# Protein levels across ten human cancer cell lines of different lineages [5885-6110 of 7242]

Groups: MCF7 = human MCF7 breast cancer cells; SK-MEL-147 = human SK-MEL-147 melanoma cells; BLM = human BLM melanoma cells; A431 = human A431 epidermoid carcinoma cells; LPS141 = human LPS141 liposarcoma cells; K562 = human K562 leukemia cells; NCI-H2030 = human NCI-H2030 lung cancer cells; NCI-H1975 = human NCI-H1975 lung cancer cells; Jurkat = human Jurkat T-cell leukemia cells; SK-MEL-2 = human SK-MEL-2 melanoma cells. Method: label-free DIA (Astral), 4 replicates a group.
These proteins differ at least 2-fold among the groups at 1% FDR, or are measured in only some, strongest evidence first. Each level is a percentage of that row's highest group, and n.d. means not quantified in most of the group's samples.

Symbol	Protein name	MCF7	SK-MEL-147	BLM	A431	LPS141	K562	NCI-H2030	NCI-H1975	Jurkat	SK-MEL-2
SLC39A10	Zinc transporter ZIP10	n.d.	44	76	50	51	72	57	57	100	32
CCNY	Cyclin-Y	55	76	70	53	77	100	60	57	47	47
CNOT8	CCR4-NOT transcription complex subunit 8	59	48	41	91	44	72	54	39	100	37
MRPL23	Large ribosomal subunit protein uL23m	73	81	92	79	41	100	78	91	66	83
RASSF1	Ras association domain-containing protein 1	n.d.	57	100	n.d.	54	40	66	57	40	50
C2CD2	C2 domain-containing protein 2	70	56	66	100	53	41	48	38	n.d.	39
CCNL2	Cyclin-L2	n.d.	58	36	n.d.	58	100	n.d.	n.d.	91	64
ABCA2	ATP-binding cassette sub-family A member 2	100	26	n.d.	n.d.	n.d.	n.d.	n.d.	n.d.	n.d.	n.d.
SNRNP27	U4/U6.U5 small nuclear ribonucleoprotein 27 kDa protein	80	80	52	48	66	84	76	41	100	51
WDR20	WD repeat-containing protein 20	100	92	91	57	54	51	86	51	42	73
WASHC3	WASH complex subunit 3	100	70	81	70	66	41	53	60	69	89
STIM2	Stromal interaction molecule 2	65	66	65	57	50	53	32	76	83	100
PLSCR3	Phospholipid scramblase 3	100	52	52	49	47	n.d.	38	63	49	22
AAR2	Protein AAR2 homolog	47	79	100	62	81	48	89	86	81	69
BMPR2	Bone morphogenetic protein receptor type-2	100	40	56	n.d.	38	n.d.	57	41	n.d.	32
AP1M2	AP-1 complex subunit mu-2	100	n.d.	n.d.	51	n.d.	n.d.	n.d.	n.d.	n.d.	n.d.
CMTM4	CKLF-like MARVEL transmembrane domain-containing protein 4	75	41	n.d.	44	27	21	100	31	n.d.	53
ZNF444	Zinc finger protein 444	54	45	87	17	50	29	27	46	100	41
SLC9A7	Sodium/hydrogen exchanger 7	100	n.d.	35	86	n.d.	n.d.	n.d.	61	n.d.	n.d.
HRAS	GTPase HRas	55	79	100	63	39	29	32	47	56	43
RAB35	Ras-related protein Rab-35	100	86	90	57	52	62	41	51	68	60
YWHAB	14-3-3 protein beta/alpha	94	75	94	81	55	48	100	69	56	89
PCGF1	Polycomb group RING finger protein 1	n.d.	46	27	26	58	100	37	32	48	40
ATF7	Cyclic AMP-dependent transcription factor ATF-7	65	35	54	45	100	64	83	46	97	69
ZCRB1	Zinc finger CCHC-type and RNA-binding motif-containing protein 1	45	85	62	95	100	87	70	69	46	72
TFPI2	Tissue factor pathway inhibitor 2	n.d.	n.d.	n.d.	n.d.	n.d.	n.d.	100	n.d.	n.d.	27
MBD3	Methyl-CpG-binding domain protein 3	75	85	68	44	79	100	42	86	94	80
SMN1	Survival motor neuron protein	57	100	45	85	50	48	63	54	58	71
SDC4	Syndecan-4	42	100	87	46	72	n.d.	72	47	n.d.	39
FMN2	Formin-2	n.d.	25	100	n.d.	36	n.d.	23	n.d.	n.d.	n.d.
TENT4B	Terminal nucleotidyltransferase 4B	43	83	92	60	46	60	75	85	100	84
MARF1	Meiosis regulator and mRNA stability factor 1	47	52	43	56	62	100	86	54	82	54
NADK	NAD kinase	69	42	100	83	40	56	29	40	62	41
TRMT2B	tRNA (uracil-5-)-methyltransferase homolog B	100	n.d.	36	67	49	90	97	96	38	54
APH1A	Gamma-secretase subunit APH-1A	100	76	55	84	30	39	72	90	31	71
ITM2A	Integral membrane protein 2A	n.d.	n.d.	n.d.	n.d.	n.d.	19	n.d.	n.d.	100	n.d.
ASNSD1	Asparagine synthetase domain-containing protein 1	60	63	96	49	85	57	100	82	63	40
ZC3H3	Zinc finger CCCH domain-containing protein 3	78	54	89	61	100	83	75	35	51	50
ACTR3B	Actin-related protein 3B	47	69	28	42	n.d.	35	100	77	35	55
NSMCE3	Non-structural maintenance of chromosomes element 3 homolog	64	97	44	81	100	92	83	44	100	70
TDRP	Testis development-related protein	n.d.	n.d.	n.d.	100	27	n.d.	61	33	n.d.	41
MYCBP	c-Myc-binding protein	94	53	100	76	53	81	48	67	66	71
MRPS16	Small ribosomal subunit protein bS16m	54	64	73	61	46	100	50	77	55	72
MEGF9	Multiple epidermal growth factor-like domains protein 9	100	n.d.	n.d.	n.d.	n.d.	n.d.	18	n.d.	n.d.	26
WRAP73	WD repeat-containing protein WRAP73	56	93	99	75	59	77	62	31	93	100
NAT1	Arylamine N-acetyltransferase 1	90	76	58	82	81	94	n.d.	41	100	68
CRELD1	Protein disulfide isomerase CRELD1	76	75	n.d.	49	87	51	100	37	n.d.	66
ITFG1	T-cell immunomodulatory protein	100	51	39	77	48	29	87	74	37	32
ZNF395	Zinc finger protein 395	n.d.	n.d.	n.d.	100	37	n.d.	32	92	33	n.d.
YJU2B	Probable splicing factor YJU2B	37	48	29	30	64	44	56	32	100	37
NDUFAF5	Arginine-hydroxylase NDUFAF5, mitochondrial	65	66	65	48	51	61	52	100	95	81
SZRD1	SUZ RNA-binding domain-containing	63	65	100	48	80	63	45	58	56	54
CFAP418	Cilia- and flagella-associated protein 418	35	32	n.d.	35	25	48	100	n.d.	38	32
SESTD1	SEC14 domain and spectrin repeat-containing protein 1	37	76	45	n.d.	100	n.d.	42	50	n.d.	35
SLC39A9	Zinc transporter ZIP9	72	46	37	100	34	27	41	71	39	52
RIPK4	Receptor-interacting serine/threonine-protein kinase 4	n.d.	n.d.	n.d.	28	n.d.	n.d.	32	100	n.d.	26
IFT25	Intraflagellar transport protein 25 homolog	49	65	59	89	71	100	63	53	49	42
EXTL3	Exostosin-like 3	n.d.	88	59	93	90	48	46	100	66	67
NIPSNAP3A	Protein NipSnap homolog 3A	74	36	80	40	54	100	58	63	56	46
PXMP2	Peroxisomal membrane protein 2	100	47	88	95	75	67	60	41	52	40
EDF1	Endothelial differentiation-related factor 1	96	63	72	59	75	100	54	65	47	52
MITF	Microphthalmia-associated transcription factor	n.d.	n.d.	n.d.	n.d.	n.d.	38	19	38	n.d.	100
ZBED1	E3 SUMO-protein ligase ZBED1	33	70	70	37	79	37	100	73	46	71
MAN2B2	Epididymis-specific alpha-mannosidase	87	37	43	57	57	46	55	31	100	59
CAPZA1	F-actin-capping protein subunit alpha-1	82	64	62	100	100	81	70	49	80	77
SMARCA4	SWI/SNF-related matrix-associated actin-dependent regulator of chromatin subfamily A member 4	54	65	52	49	58	84	n.d.	46	100	60
NOTCH3	Neurogenic locus notch homolog protein 3	100	n.d.	n.d.	n.d.	n.d.	n.d.	n.d.	n.d.	32	n.d.
ATP1A2	Sodium/potassium-transporting ATPase subunit alpha-2	21	21	25	100	36	26	16	31	15	55
ITGB8	Integrin beta-8	n.d.	100	n.d.	23	n.d.	n.d.	n.d.	n.d.	n.d.	45
FAM98B	Protein FAM98B	50	60	55	65	95	68	71	71	100	59
RSRC2	Arginine/serine-rich coiled-coil protein 2	51	49	44	50	65	96	43	47	100	40
LMTK2	Serine/threonine-protein kinase LMTK2	64	n.d.	24	47	38	100	41	37	53	n.d.
CNOT2	CCR4-NOT transcription complex subunit 2	66	94	83	83	78	100	45	77	90	60
CEP192	Centrosomal protein of 192 kDa	37	65	76	100	84	57	81	68	58	64
RPP21	Ribonuclease P protein subunit p21	97	48	71	70	36	100	85	91	67	53
DNAJA3	DnaJ homolog subfamily A member 3, mitochondrial	90	44	55	57	54	100	62	51	62	77
POLR3H	DNA-directed RNA polymerase III subunit RPC8	40	43	24	52	53	100	34	43	44	65
TSPAN9	Tetraspanin-9	n.d.	n.d.	n.d.	35	100	n.d.	37	48	n.d.	32
CTC1	CST complex subunit CTC1	57	n.d.	37	n.d.	n.d.	n.d.	46	30	100	n.d.
ACTR6	Actin-related protein 6	80	69	56	79	40	67	100	64	93	90
AAGAB	Alpha- and gamma-adaptin-binding protein p34	80	48	52	100	67	55	99	46	81	48
NHLRC3	NHL repeat-containing protein 3	100	32	29	53	51	39	49	n.d.	n.d.	68
TMEM38B	Trimeric intracellular cation channel type B	73	45	80	43	67	43	40	61	100	75
ATE1	Arginyl-tRNA--protein transferase 1	79	78	55	63	41	39	100	96	63	94
SERPINA3	Alpha-1-antichymotrypsin	100	n.d.	n.d.	n.d.	n.d.	n.d.	n.d.	n.d.	n.d.	43
PSME3IP1	PSME3-interacting protein	49	81	87	100	57	89	85	72	93	75
CEP128	Centrosomal protein of 128 kDa	n.d.	39	60	42	46	n.d.	30	64	100	38
ATP6V0D2	V-type proton ATPase subunit d 2	100	35	47	42	41	70	60	36	33	65
HMGXB3	HMG domain-containing protein 3	49	50	30	38	45	56	23	n.d.	39	100
APOBEC3D	DNA dC->dU-editing enzyme APOBEC-3D	n.d.	n.d.	n.d.	n.d.	35	84	n.d.	n.d.	100	46
AMBRA1	Activating molecule in BECN1-regulated autophagy protein 1	59	96	97	67	77	62	46	66	78	100
MLLT10	Protein AF-10	40	87	66	45	50	76	100	42	55	59
TMEM167B	Protein kish-B	67	n.d.	58	100	92	40	44	51	68	73
PLAU	Urokinase-type plasminogen activator	n.d.	n.d.	75	100	75	n.d.	n.d.	44	n.d.	n.d.
CUL9	Cullin-9	62	n.d.	n.d.	87	51	n.d.	41	45	41	100
ATN1	Atrophin-1	68	63	80	72	100	45	86	61	n.d.	47
MPZL2	Myelin protein zero-like protein 2	29	n.d.	n.d.	100	n.d.	n.d.	n.d.	41	n.d.	n.d.
ARL6IP6	ADP-ribosylation factor-like protein 6-interacting protein 6	54	71	57	95	61	79	100	44	48	55
NAA38	N-alpha-acetyltransferase 38, NatC auxiliary subunit	61	66	88	35	81	54	83	100	74	54
UBL3	Ubiquitin-like protein 3	100	33	37	n.d.	n.d.	n.d.	45	n.d.	n.d.	25
ANO10	Anoctamin-10	77	65	86	49	77	52	35	100	33	65
CENPS	Centromere protein S	62	28	95	60	50	57	43	n.d.	100	54
COPE	Coatomer subunit epsilon	57	67	65	84	68	52	65	100	42	45
EXOSC9	Exosome complex component RRP45	47	100	76	61	70	88	51	51	89	51
MAPK13	Mitogen-activated protein kinase 13	31	n.d.	n.d.	100	n.d.	n.d.	n.d.	n.d.	n.d.	n.d.
CDK17	Cyclin-dependent kinase 17	56	100	85	59	96	56	59	40	46	96
SELENOK	Selenoprotein K	n.d.	66	36	41	100	52	21	64	43	55
THAP4	Peroxynitrite isomerase THAP4	93	90	100	49	26	n.d.	36	53	70	41
COPZ2	Coatomer subunit zeta-2	n.d.	28	100	97	67	n.d.	n.d.	49	n.d.	n.d.
XRN1	5'-3' exoribonuclease 1	50	68	70	100	86	65	61	68	64	50
CRACD	Capping protein-inhibiting regulator of actin dynamics	n.d.	28	n.d.	n.d.	58	n.d.	37	n.d.	n.d.	100
OR5K1/OR5K2	Olfactory receptor 5K1	34	71	62	n.d.	100	n.d.	56	46	50	60
APOD	Apolipoprotein D	41	n.d.	n.d.	n.d.	n.d.	n.d.	n.d.	n.d.	n.d.	100
LMBR1	Limb region 1 protein homolog	100	n.d.	41	89	25	53	43	62	n.d.	76
BTF3L4	Transcription factor BTF3 homolog 4	98	84	76	89	84	100	80	49	51	85
PHAF1	Phagosome assembly factor 1	100	56	60	59	88	35	27	47	45	47
ARHGAP31	Rho GTPase-activating protein 31	n.d.	59	n.d.	n.d.	100	n.d.	n.d.	44	n.d.	74
TRIM37	E3 ubiquitin-protein ligase TRIM37	100	23	20	36	41	28	28	27	30	15
FGD6	FYVE, RhoGEF and PH domain-containing protein 6	n.d.	n.d.	29	69	n.d.	23	100	43	n.d.	n.d.
SNRPE	Small nuclear ribonucleoprotein E	56	70	44	64	49	100	51	44	58	43
UBXN10	UBX domain-containing protein 10	n.d.	n.d.	n.d.	n.d.	n.d.	100	n.d.	n.d.	24	n.d.
IQCB1	IQ calmodulin-binding motif-containing protein 1	23	24	34	62	100	34	27	54	30	39
ABHD4	(Lyso)-N-acylphosphatidylethanolamine lipase	24	n.d.	n.d.	25	17	23	100	42	n.d.	n.d.
ATP23	Mitochondrial inner membrane protease ATP23 homolog	24	n.d.	n.d.	n.d.	67	100	50	n.d.	75	38
NECAP2	Adaptin ear-binding coat-associated protein 2	49	44	100	60	74	40	45	49	58	70
PSD4	PH and SEC7 domain-containing protein 4	26	n.d.	n.d.	27	n.d.	65	n.d.	n.d.	100	n.d.
ZBTB24	Zinc finger and BTB domain-containing protein 24	30	37	46	48	n.d.	94	n.d.	23	100	42
TANGO6	Transport and Golgi organization protein 6 homolog	40	76	70	95	44	38	100	88	59	84
CFL1	Cofilin-1	83	100	68	54	94	50	67	86	54	57
AXIN1	Axin-1	94	53	77	100	37	76	54	69	n.d.	68
CARD8	Caspase recruitment domain-containing protein 8	n.d.	n.d.	100	n.d.	n.d.	n.d.	17	n.d.	36	n.d.
APOE	Apolipoprotein E	n.d.	n.d.	n.d.	n.d.	n.d.	100	17	n.d.	73	39
NPAT	Protein NPAT	n.d.	78	100	56	48	53	58	66	98	67
SEMA3C	Semaphorin-3C	95	31	n.d.	n.d.	n.d.	n.d.	100	57	n.d.	n.d.
TXNDC17	Thioredoxin domain-containing protein 17	69	56	71	43	45	45	100	100	50	75
IRAK2	Interleukin-1 receptor-associated kinase-like 2	n.d.	31	26	n.d.	27	n.d.	100	36	n.d.	n.d.
ZDHHC21	Palmitoyltransferase ZDHHC21	84	39	n.d.	n.d.	27	n.d.	30	n.d.	26	100
CLK4	Dual specificity protein kinase CLK4	100	24	51	62	46	32	46	63	73	56
SLC25A16	Solute carrier family 25 member 16	80	76	100	69	74	28	77	93	54	56
TMEM30A	Cell cycle control protein 50A	37	41	68	74	63	74	88	100	48	69
UBE2V2	Ubiquitin-conjugating enzyme E2 variant 2	58	60	98	60	100	91	70	43	74	58
MT-CYB	Cytochrome b	82	49	100	56	56	35	90	51	33	72
PET100	Protein PET100 homolog, mitochondrial	100	43	49	30	n.d.	56	57	87	36	n.d.
PRELID3B	PRELI domain containing protein 3B	91	71	100	50	41	n.d.	61	n.d.	31	40
ZNF93	Zinc finger protein 93	43	n.d.	n.d.	n.d.	n.d.	100	n.d.	80	n.d.	26
BTN2A1	Butyrophilin subfamily 2 member A1	42	43	62	n.d.	100	34	81	23	53	55
TERF2	Telomeric repeat-binding factor 2	40	70	32	53	54	94	56	51	100	46
ATF6B	Cyclic AMP-dependent transcription factor ATF-6 beta	40	86	54	66	51	70	68	100	84	38
LNPK	Endoplasmic reticulum junction formation protein lunapark	100	94	64	60	91	92	60	91	49	79
MYDGF	Myeloid-derived growth factor	48	62	55	59	100	47	57	80	39	73
IPO13	Importin-13	76	60	100	57	85	74	49	62	52	87
SIX4	Homeobox protein SIX4	61	54	76	100	72	30	63	74	n.d.	n.d.
GGT7	Glutathione hydrolase 7	n.d.	55	64	41	54	52	100	61	30	91
BCL2L2/PABPN1	Bcl-2-like protein 2	69	61	53	53	67	100	74	74	61	49
PMS2	Mismatch repair endonuclease PMS2	58	34	66	63	43	58	100	57	92	51
MTRF1L	Peptide chain release factor 1-like, mitochondrial	31	33	32	34	39	66	40	25	48	100
KBTBD7	Kelch repeat and BTB domain-containing protein 7	100	27	n.d.	n.d.	n.d.	n.d.	28	n.d.	77	n.d.
TRAF5	TNF receptor-associated factor 5	39	n.d.	27	n.d.	45	n.d.	n.d.	22	100	36
IFT56	Intraflagellar transport protein 56	n.d.	33	44	100	29	41	47	37	45	41
VAT1L	Synaptic vesicle membrane protein VAT-1 homolog-like	n.d.	100	44	n.d.	44	n.d.	n.d.	n.d.	n.d.	n.d.
ANAPC16	Anaphase-promoting complex subunit 16	51	61	70	95	83	100	73	41	65	70
ANGEL2	Protein angel homolog 2	43	39	86	86	90	69	62	85	68	100
CPAP	Centrosomal P4.1-associated protein	n.d.	69	58	40	43	100	43	31	56	31
EMB	Embigin	48	83	n.d.	72	39	n.d.	70	n.d.	100	78
CUX2	Homeobox protein cut-like 2	69	34	n.d.	100	45	33	52	n.d.	41	33
EXOSC1	Exosome complex component CSL4	47	72	60	58	34	100	43	37	59	48
AUP1	Lipid droplet-regulating VLDL assembly factor AUP1	80	100	75	94	92	90	88	47	45	100
DAPK1	Death-associated protein kinase 1	n.d.	n.d.	n.d.	n.d.	100	29	26	27	17	28
ORAI1	Calcium release-activated calcium channel protein 1	90	42	60	68	21	n.d.	66	n.d.	95	100
NKX2-1/NKX2-4	Homeobox protein Nkx-2.1	n.d.	n.d.	n.d.	n.d.	36	n.d.	n.d.	100	n.d.	n.d.
HMGXB4	HMG domain-containing protein 4	53	41	54	58	100	33	76	63	82	29
RASSF2	Ras association domain-containing protein 2	29	n.d.	n.d.	n.d.	62	n.d.	n.d.	n.d.	100	n.d.
NECTIN1	Nectin-1	99	n.d.	n.d.	88	60	n.d.	45	100	83	32
TAF4	Transcription initiation factor TFIID subunit 4	100	64	64	48	52	70	93	62	93	62
CUTA	Protein CutA	77	99	67	50	34	98	100	53	33	56
SVIP	Small VCP/p97-interacting protein	68	77	n.d.	n.d.	75	100	33	43	n.d.	85
KIAA0586	Protein TALPID3	45	47	50	56	30	n.d.	100	52	28	34
BCL2	Apoptosis regulator Bcl-2	n.d.	68	41	30	44	n.d.	n.d.	n.d.	78	100
PAIP2	Polyadenylate-binding protein-interacting protein 2	100	57	66	63	48	59	49	46	82	84
GPAM	Glycerol-3-phosphate acyltransferase 1, mitochondrial	74	46	44	43	73	n.d.	50	100	47	43
TRMT61B	tRNA (adenine(58)-N(1))-methyltransferase, mitochondrial	50	67	100	63	73	81	75	60	78	100
ITGB1BP1	Integrin beta-1-binding protein 1	77	62	61	46	n.d.	28	57	100	42	72
SPINT1	Kunitz-type protease inhibitor 1	100	n.d.	n.d.	97	n.d.	n.d.	n.d.	n.d.	34	n.d.
DYM	Dymeclin	54	58	74	100	56	31	63	78	81	67
SCAI	Protein SCAI	81	43	56	36	51	33	52	83	100	32
ATG5	Autophagy protein 5	93	47	71	73	75	100	84	70	78	96
AP2B1	AP-2 complex subunit beta	38	56	64	82	45	81	100	68	50	51
MIF4GD	MIF4G domain-containing protein	62	67	45	100	76	65	89	40	55	42
LDAF1	Lipid droplet assembly factor 1	100	n.d.	n.d.	39	n.d.	28	n.d.	40	36	29
MB	Myoglobin	100	n.d.	n.d.	n.d.	n.d.	n.d.	22	42	n.d.	n.d.
MAST3	Microtubule-associated serine/threonine-protein kinase 3	64	34	n.d.	37	38	44	47	49	100	41
DGCR8	Microprocessor complex subunit DGCR8	47	49	49	41	49	100	44	54	74	51
HOMER2	Homer protein homolog 2	100	47	n.d.	n.d.	29	n.d.	n.d.	74	73	n.d.
MIGA1	Mitoguardin 1	n.d.	85	100	63	57	n.d.	66	43	n.d.	98
IFT46	Intraflagellar transport protein 46 homolog	51	28	95	100	36	43	33	34	n.d.	36
BLOC1S4	Biogenesis of lysosome-related organelles complex 1 subunit 4	88	72	49	71	61	100	80	61	76	60
RAB2A	Ras-related protein Rab-2A	100	62	58	87	100	59	77	75	47	88
WWC1	Protein KIBRA	100	65	99	78	65	n.d.	51	41	n.d.	39
NDUFA11	NADH dehydrogenase [ubiquinone] 1 alpha subcomplex subunit 11	59	41	52	59	n.d.	100	58	55	31	54
KMT2D	Histone-lysine N-methyltransferase 2D	60	82	57	31	69	100	58	58	78	70
ZNF703	Zinc finger protein 703	100	33	n.d.	n.d.	n.d.	n.d.	n.d.	n.d.	n.d.	47
MT-CO2	Cytochrome c oxidase subunit 2	100	48	85	62	56	48	80	72	72	76
FAM3A	Protein FAM3A	100	23	43	42	40	51	46	58	43	42
VPS13D	Intermembrane lipid transfer protein VPS13D	88	46	55	69	65	93	74	41	100	66
RAB20	Ras-related protein Rab-20	50	n.d.	n.d.	n.d.	100	n.d.	n.d.	25	n.d.	n.d.
ACOT11	Acyl-coenzyme A thioesterase 11	20	n.d.	n.d.	100	37	n.d.	n.d.	n.d.	n.d.	28
CEP63	Centrosomal protein of 63 kDa	n.d.	31	48	65	46	41	n.d.	33	100	37
SCAF8	SR-related and CTD-associated factor 8	74	74	78	74	74	100	55	58	49	70
FRA10AC1	Protein FRA10AC1	59	51	56	73	85	74	100	62	52	43
AKR1E2	1,5-anhydro-D-fructose reductase	65	n.d.	26	84	n.d.	n.d.	73	n.d.	67	100
MIB2	E3 ubiquitin-protein ligase MIB2	54	27	76	100	94	72	41	84	33	85
TENT2	Poly(A) RNA polymerase GLD2	41	91	49	73	37	100	53	42	89	79
FBXO5	F-box only protein 5	32	38	62	35	43	100	39	39	37	39
RAF1	RAF proto-oncogene serine/threonine-protein kinase	83	94	95	48	81	57	57	100	52	61
USP16	Ubiquitin carboxyl-terminal hydrolase 16	49	73	74	75	82	100	75	84	62	79
ACTG2/ACTA2	Actin, gamma-enteric smooth muscle	28	n.d.	25	21	100	n.d.	14	18	27	n.d.
ZNF507	Zinc finger protein 507	n.d.	100	63	65	85	55	64	24	61	46
TRIM11	E3 ubiquitin-protein ligase TRIM11	53	61	65	76	67	100	49	57	66	62
IFT52	Intraflagellar transport protein 52 homolog	29	n.d.	49	100	n.d.	27	59	42	n.d.	34
CIC	Protein capicua homolog	99	100	98	72	78	41	71	49	81	87
PSMG1	Proteasome assembly chaperone 1	42	61	75	100	59	91	66	43	83	74
SUMO3/SUMO2/SUMO4	Small ubiquitin-related modifier 3	93	68	88	100	95	86	50	70	87	53
KIF18A	Kinesin-like protein KIF18A	49	48	100	39	32	47	35	60	32	45
SLC4A10	Sodium-driven chloride bicarbonate exchanger	24	43	n.d.	n.d.	100	n.d.	n.d.	94	66	n.d.
AP5B1	AP-5 complex subunit beta-1	76	68	55	51	73	51	100	56	64	29
DNAJC30	DnaJ homolog subfamily C member 30, mitochondrial	58	40	40	n.d.	34	43	74	100	37	39